# Protein profiles of stem, differentiated and goblet cells laser-microdissected from human colon organoids (rows 1–153 of 306)

Human colon organoids, three-dimensional cultures grown from adult intestinal epithelial stem cells, were sectioned, imaged and sorted by AI-guided cell classification into stem cells, differentiated epithelial cells and goblet cells. The classified cells were cut out by laser microdissection, pooled and analysed by label-free data-independent acquisition mass spectrometry. Goblet cells secrete the mucus layer, and differentiated colonocytes (enterocytes) absorb water and ions.

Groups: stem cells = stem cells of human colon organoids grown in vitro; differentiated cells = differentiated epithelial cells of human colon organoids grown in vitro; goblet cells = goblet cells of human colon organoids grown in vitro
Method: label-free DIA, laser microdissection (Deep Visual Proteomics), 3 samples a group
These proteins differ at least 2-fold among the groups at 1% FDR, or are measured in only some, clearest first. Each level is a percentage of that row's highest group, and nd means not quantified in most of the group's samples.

AKR1B10 (Aldo-keto reductase family 1 member B10): stem cells = 14, differentiated cells = 100, goblet cells = 37
MUC5AC (Mucin-5AC): stem cells = 21, differentiated cells = 100, goblet cells = 6
SCIN (Scinderin): stem cells = 13, differentiated cells = 100, goblet cells = 35
HSD17B2 (17-beta-hydroxysteroid dehydrogenase type 2): stem cells = 15, differentiated cells = 100, goblet cells = 32
FSCN1 (Fascin): stem cells = 100, differentiated cells = 19, goblet cells = 60
BCAS1 (Breast carcinoma-amplified sequence 1): stem cells = 15, differentiated cells = 100, goblet cells = 69
TUBB2B (Tubulin beta-2B chain): stem cells = 100, differentiated cells = 12, goblet cells = 42
CES2 (Cocaine esterase): stem cells = 14, differentiated cells = 100, goblet cells = 30
SULT1A3/SULT1A4 (Sulfotransferase 1A3): stem cells = 17, differentiated cells = 100, goblet cells = 46
IQGAP2 (Ras GTPase-activating-like protein IQGAP2): stem cells = 19, differentiated cells = 100, goblet cells = 42
PTK7 (Inactive tyrosine-protein kinase 7): stem cells = 100, differentiated cells = 18, goblet cells = 57
SDCBP2 (Syntenin-2): stem cells = 14, differentiated cells = 100, goblet cells = 44
KRT20 (Keratin, type I cytoskeletal 20): stem cells = 17, differentiated cells = 100, goblet cells = 49
COL17A1 (Collagen alpha-1(XVII) chain): stem cells = 18, differentiated cells = 100, goblet cells = 39
ANXA6 (Annexin A6): stem cells = 100, differentiated cells = 14, goblet cells = 45
CEACAM5 (Cell adhesion molecule CEACAM5): stem cells = 18, differentiated cells = 100, goblet cells = 66
AQP5 (Aquaporin-5): stem cells = 100, differentiated cells = 14, goblet cells = 62
SULT1B1 (Sulfotransferase 1B1): stem cells = 17, differentiated cells = 100, goblet cells = 36
FABP1 (Fatty acid-binding protein, liver): stem cells = 20, differentiated cells = 100, goblet cells = 52
MUC2 (Mucin-2): stem cells = 21, differentiated cells = 51, goblet cells = 100
S100P (Protein S100-P): stem cells = 21, differentiated cells = 100, goblet cells = 56
DBN1 (Drebrin): stem cells = 100, differentiated cells = 22, goblet cells = 63
COL18A1 (Collagen alpha-1(XVIII) chain): stem cells = 100, differentiated cells = 15, goblet cells = 38
ZG16 (Zymogen granule membrane protein 16): stem cells = 20, differentiated cells = 94, goblet cells = 100
NMES1 (Normal mucosa of esophagus-specific gene 1 protein): stem cells = 21, differentiated cells = 100, goblet cells = 44
CLCA4 (Calcium-activated chloride channel regulator 4): stem cells = 23, differentiated cells = 43, goblet cells = 100
MAOB (Amine oxidase [flavin-containing] B): stem cells = 100, differentiated cells = 20, goblet cells = 46
CLDN2 (Claudin-2): stem cells = 100, differentiated cells = 17, goblet cells = 71
SLC6A8 (Sodium- and chloride-dependent creatine transporter 1): stem cells = 17, differentiated cells = 100, goblet cells = 50
CEACAM7 (Cell adhesion molecule CEACAM7): stem cells = 11, differentiated cells = 100, goblet cells = 26
SLC11A2 (Natural resistance-associated macrophage protein 2): stem cells = 13, differentiated cells = 100, goblet cells = 46
MUC13 (Mucin-13): stem cells = 28, differentiated cells = 100, goblet cells = 71
SMPD3 (Sphingomyelin phosphodiesterase 3): stem cells = 20, differentiated cells = 100, goblet cells = 47
TMEM45B (Transmembrane protein 45B): stem cells = 26, differentiated cells = 100, goblet cells = 53
NDRG1 (Protein NDRG1): stem cells = 20, differentiated cells = 100, goblet cells = 58
REG4 (Regenerating islet-derived protein 4): stem cells = 24, differentiated cells = 64, goblet cells = 100
NDUFA4 (Cytochrome c oxidase subunit NDUFA4): stem cells = 100, differentiated cells = 19, goblet cells = 78
PBLD (Phenazine biosynthesis-like domain-containing protein): stem cells = 26, differentiated cells = 100, goblet cells = 40
PLOD2 (Procollagen-lysine,2-oxoglutarate 5-dioxygenase 2): stem cells = 26, differentiated cells = 100, goblet cells = 56
SLC16A3 (Monocarboxylate transporter 4): stem cells = 24, differentiated cells = 100, goblet cells = 48
HEPH (Hephaestin): stem cells = 28, differentiated cells = 100, goblet cells = 54
CTSS (Cathepsin S): stem cells = 27, differentiated cells = 100, goblet cells = 47
CA2 (Carbonic anhydrase 2): stem cells = 22, differentiated cells = 100, goblet cells = 46
P4HA2 (Prolyl 4-hydroxylase subunit alpha-2): stem cells = 29, differentiated cells = 100, goblet cells = 55
CEACAM1 (Cell adhesion molecule CEACAM1): stem cells = 14, differentiated cells = 100, goblet cells = 92
ACSS2 (Acetyl-coenzyme A synthetase, cytoplasmic): stem cells = 27, differentiated cells = 100, goblet cells = 55
ERO1A (ERO1-like protein alpha): stem cells = 26, differentiated cells = 100, goblet cells = 57
HMOX1 (Heme oxygenase 1): stem cells = 25, differentiated cells = 100, goblet cells = 40
LGALS1 (Galectin-1): stem cells = 18, differentiated cells = 100, goblet cells = 45
STBD1 (Starch-binding domain-containing protein 1): stem cells = 25, differentiated cells = 100, goblet cells = 54
CDKN1C (Cyclin-dependent kinase inhibitor 1C): stem cells = 100, differentiated cells = 25, goblet cells = 75
ASB15 (Ankyrin repeat and SOCS box protein 15): stem cells = 31, differentiated cells = 100, goblet cells = 57
ITLN1 (Intelectin-1): stem cells = 24, differentiated cells = 42, goblet cells = 100
SMOC2 (SPARC-related modular calcium-binding protein 2): stem cells = 100, differentiated cells = 28, goblet cells = 61
B3GALT5 (Beta-1,3-galactosyltransferase 5): stem cells = 21, differentiated cells = 100, goblet cells = 51
CKM (Creatine kinase M-type): stem cells = 26, differentiated cells = 100, goblet cells = 47
PCK1 (Phosphoenolpyruvate carboxykinase, cytosolic [GTP]): stem cells = 17, differentiated cells = 100, goblet cells = 49
ASS1 (Argininosuccinate synthase): stem cells = 29, differentiated cells = 100, goblet cells = 55
CKB (Creatine kinase B-type): stem cells = 18, differentiated cells = 100, goblet cells = 45
MSMO1 (Methylsterol monooxygenase 1): stem cells = 27, differentiated cells = 100, goblet cells = 52
ADH1C (Alcohol dehydrogenase 1C): stem cells = 25, differentiated cells = 100, goblet cells = 47
SYNJ1 (Synaptojanin-1): stem cells = 100, differentiated cells = nd, goblet cells = 18
RBKS (Ribokinase): stem cells = 100, differentiated cells = 58, goblet cells = 23
KLK1 (Kallikrein-1): stem cells = 28, differentiated cells = 37, goblet cells = 100
RNASE7 (Ribonuclease 7): stem cells = 20, differentiated cells = 100, goblet cells = 30
SQLE (Squalene monooxygenase): stem cells = 33, differentiated cells = 100, goblet cells = 51
CORO2A (Coronin-2A): stem cells = 35, differentiated cells = 100, goblet cells = 65
FCGBP (IgGFc-binding protein): stem cells = 29, differentiated cells = 62, goblet cells = 100
AKAP7 (A-kinase anchor protein 7 isoforms alpha and beta): stem cells = 27, differentiated cells = 100, goblet cells = 54
RHOF (Rho-related GTP-binding protein RhoF): stem cells = 29, differentiated cells = 100, goblet cells = 63
SLC35A3 (UDP-N-acetylglucosamine transporter): stem cells = 28, differentiated cells = 100, goblet cells = 64
BCL2L15 (Bcl-2-like protein 15): stem cells = 26, differentiated cells = 100, goblet cells = 51
CLCA1 (Calcium-activated chloride channel regulator 1): stem cells = 24, differentiated cells = 50, goblet cells = 100
MAP3K20 (Mitogen-activated protein kinase kinase kinase 20): stem cells = 100, differentiated cells = 33, goblet cells = 66
UGP2 (UTP--glucose-1-phosphate uridylyltransferase): stem cells = 36, differentiated cells = 100, goblet cells = 55
MVP (Major vault protein): stem cells = 38, differentiated cells = 100, goblet cells = 61
ASL (Argininosuccinate lyase): stem cells = 39, differentiated cells = 100, goblet cells = 65
EPHB3 (Ephrin type-B receptor 3): stem cells = 100, differentiated cells = 25, goblet cells = 73
P4HA1 (Prolyl 4-hydroxylase subunit alpha-1): stem cells = 33, differentiated cells = 100, goblet cells = 65
NHERF1 (Na(+)/H(+) exchange regulatory cofactor NHE-RF1): stem cells = 36, differentiated cells = 100, goblet cells = 52
LDHD (Probable D-lactate dehydrogenase, mitochondrial): stem cells = 35, differentiated cells = 100, goblet cells = 55
APOBR (Apolipoprotein B receptor): stem cells = 35, differentiated cells = 100, goblet cells = 73
UGT1A10 (UDP-glucuronosyltransferase 1A10): stem cells = 38, differentiated cells = 100, goblet cells = 49
SC5D (Lathosterol oxidase): stem cells = 31, differentiated cells = 100, goblet cells = 51
GBA2 (Non-lysosomal glucosylceramidase): stem cells = 36, differentiated cells = 100, goblet cells = 56
CYP4X1 (Cytochrome P450 4X1): stem cells = 100, differentiated cells = 28, goblet cells = 61
CORO1A (Coronin-1A): stem cells = 100, differentiated cells = 31, goblet cells = 62
PAG1 (Phosphoprotein associated with glycosphingolipid-enriched microdomains 1): stem cells = 29, differentiated cells = 100, goblet cells = 53
MOGAT2 (2-acylglycerol O-acyltransferase 2): stem cells = 32, differentiated cells = 100, goblet cells = 47
NFIL3 (Nuclear factor interleukin-3-regulated protein): stem cells = 30, differentiated cells = 100, goblet cells = 53
HMGCS2 (Hydroxymethylglutaryl-CoA synthase, mitochondrial): stem cells = 39, differentiated cells = 100, goblet cells = 58
DMBT1 (Scavenger receptor cysteine-rich domain-containing protein DMBT1): stem cells = 22, differentiated cells = 76, goblet cells = 100
EBP (3-beta-hydroxysteroid-Delta(8),Delta(7)-isomerase): stem cells = 37, differentiated cells = 100, goblet cells = 58
CHP2 (Calcineurin B homologous protein 2): stem cells = 27, differentiated cells = 100, goblet cells = 49
ECE1 (Endothelin-converting enzyme 1): stem cells = 34, differentiated cells = 100, goblet cells = 55
CMAS (N-acylneuraminate cytidylyltransferase): stem cells = 39, differentiated cells = 100, goblet cells = 60
ST6GALNAC1 (Alpha-N-acetylgalactosaminide alpha-2,6-sialyltransferase 1): stem cells = 33, differentiated cells = 72, goblet cells = 100
QSOX1 (Sulfhydryl oxidase 1): stem cells = 36, differentiated cells = 87, goblet cells = 100
MYH14 (Myosin-14): stem cells = 41, differentiated cells = 100, goblet cells = 64
MYO15B (Unconventional myosin-XVB): stem cells = 39, differentiated cells = 100, goblet cells = 69
CEP85 (Centrosomal protein of 85 kDa): stem cells = 41, differentiated cells = 100, goblet cells = 65
ENTPD5 (Nucleoside diphosphate phosphatase ENTPD5): stem cells = 39, differentiated cells = 100, goblet cells = 59
TP53BP1 (TP53-binding protein 1): stem cells = 100, differentiated cells = 37, goblet cells = 65
ALAS1 (5-aminolevulinate synthase, non-specific, mitochondrial): stem cells = 29, differentiated cells = 100, goblet cells = 50
PALD1 (Paladin): stem cells = 100, differentiated cells = 40, goblet cells = 75
CA8 (Carbonic anhydrase-related protein): stem cells = 91, differentiated cells = 40, goblet cells = 100
TDP2 (Tyrosyl-DNA phosphodiesterase 2): stem cells = 41, differentiated cells = 100, goblet cells = 60
REP15 (Rab15 effector protein): stem cells = 28, differentiated cells = 70, goblet cells = 100
SULT1A1 (Sulfotransferase 1A1): stem cells = 42, differentiated cells = 100, goblet cells = 65
AHNAK (Neuroblast differentiation-associated protein AHNAK): stem cells = 37, differentiated cells = 100, goblet cells = 56
CADM1 (Cell adhesion molecule 1): stem cells = 100, differentiated cells = 28, goblet cells = 51
CNNM4 (Metal transporter CNNM4): stem cells = 38, differentiated cells = 100, goblet cells = 60
CPEB2 (Cytoplasmic polyadenylation element-binding protein 2): stem cells = 36, differentiated cells = 100, goblet cells = 58
PRR15 (Proline-rich protein 15): stem cells = 39, differentiated cells = 100, goblet cells = 56
RAB27A (Ras-related protein Rab-27A): stem cells = 44, differentiated cells = 99, goblet cells = 100
TMEM92 (Transmembrane protein 92): stem cells = 29, differentiated cells = 100, goblet cells = 90
CHGA (Chromogranin-A): stem cells = 49, differentiated cells = 25, goblet cells = 100
ALDOC (Fructose-bisphosphate aldolase C): stem cells = 34, differentiated cells = 100, goblet cells = 63
WFS1 (Wolframin): stem cells = 100, differentiated cells = 38, goblet cells = 63
PADI2 (Protein-arginine deiminase type-2): stem cells = 36, differentiated cells = 100, goblet cells = 68
OLFM4 (Olfactomedin-4): stem cells = 39, differentiated cells = 31, goblet cells = 100
OCLN (Occludin): stem cells = 40, differentiated cells = 100, goblet cells = 60
GFPT1 (Glutamine--fructose-6-phosphate aminotransferase [isomerizing] 1): stem cells = 43, differentiated cells = 100, goblet cells = 72
MUC1 (Mucin-1): stem cells = 39, differentiated cells = 72, goblet cells = 100
CD99L2 (CD99 antigen-like protein 2): stem cells = 31, differentiated cells = nd, goblet cells = 100
PPP1R3G (Protein phosphatase 1 regulatory subunit 3G): stem cells = 35, differentiated cells = 100, goblet cells = 51
GLDC (Glycine dehydrogenase (decarboxylating), mitochondrial): stem cells = 100, differentiated cells = 36, goblet cells = 61
CASP7 (Caspase-7): stem cells = 42, differentiated cells = 100, goblet cells = 56
RETSAT (All-trans-retinol 13,14-reductase): stem cells = 44, differentiated cells = 100, goblet cells = 58
PPM1H (Protein phosphatase 1H): stem cells = 100, differentiated cells = 34, goblet cells = 96
MAOA (Amine oxidase [flavin-containing] A): stem cells = 42, differentiated cells = 100, goblet cells = 63
HSPB1 (Heat shock protein beta-1): stem cells = 44, differentiated cells = 100, goblet cells = 64
PTPRH (Receptor-type tyrosine-protein phosphatase H): stem cells = 37, differentiated cells = 100, goblet cells = 66
PARP4 (Protein mono-ADP-ribosyltransferase PARP4): stem cells = 43, differentiated cells = 100, goblet cells = 63
KLF4 (Krueppel-like factor 4): stem cells = 31, differentiated cells = 100, goblet cells = 47
MYO7B (Unconventional myosin-VIIb): stem cells = 45, differentiated cells = 100, goblet cells = 70
CRYBG2 (Beta/gamma crystallin domain-containing protein 2): stem cells = 38, differentiated cells = 100, goblet cells = 61
LGALS3 (Galectin-3): stem cells = 36, differentiated cells = 100, goblet cells = 58
HAAO (3-hydroxyanthranilate 3,4-dioxygenase): stem cells = 35, differentiated cells = 100, goblet cells = 59
S100A16 (Protein S100-A16): stem cells = 40, differentiated cells = 100, goblet cells = 58
CLMN (Calmin): stem cells = 43, differentiated cells = 100, goblet cells = 66
MAN1A1 (Mannosyl-oligosaccharide 1,2-alpha-mannosidase IA): stem cells = 42, differentiated cells = 100, goblet cells = 95
SLC35F5 (Solute carrier family 35 member F5): stem cells = 38, differentiated cells = 100, goblet cells = 57
TMBIM1 (Protein lifeguard 3): stem cells = 33, differentiated cells = 100, goblet cells = 41
FA2H (Fatty acid 2-hydroxylase): stem cells = 35, differentiated cells = 100, goblet cells = 57
CDH17 (Cadherin-17): stem cells = 43, differentiated cells = 100, goblet cells = 58
MVD (Diphosphomevalonate decarboxylase): stem cells = 37, differentiated cells = 100, goblet cells = 63
AKR1C3 (Aldo-keto reductase family 1 member C3): stem cells = 41, differentiated cells = 100, goblet cells = 55
GNA11 (Guanine nucleotide-binding protein subunit alpha-11): stem cells = 45, differentiated cells = 100, goblet cells = 67
TESC (Calcineurin B homologous protein 3): stem cells = 100, differentiated cells = 37, goblet cells = 69
TTC7B (Tetratricopeptide repeat protein 7B): stem cells = 35, differentiated cells = 100, goblet cells = 55
SCD5 (Stearoyl-CoA desaturase 5): stem cells = 100, differentiated cells = 35, goblet cells = 67
SELENBP1 (Methanethiol oxidase): stem cells = 43, differentiated cells = 100, goblet cells = 59

Absorptive colonocyte proteins such as KRT20, CEACAM5, CEACAM7, FABP1, CES2 and AKR1B10 are highest in the differentiated cells, while the mucus components MUC2, CLCA4 and ZG16 are highest in goblet cells. ZG16 is nearly as high in the differentiated group, which suggests that the image-based classes overlap in part. The gastric-type mucin MUC5AC, not typical of normal colon, peaks in the differentiated cells, and cytoskeletal and membrane proteins such as FSCN1, PTK7, DBN1 and AQP5 are highest in the stem cell group.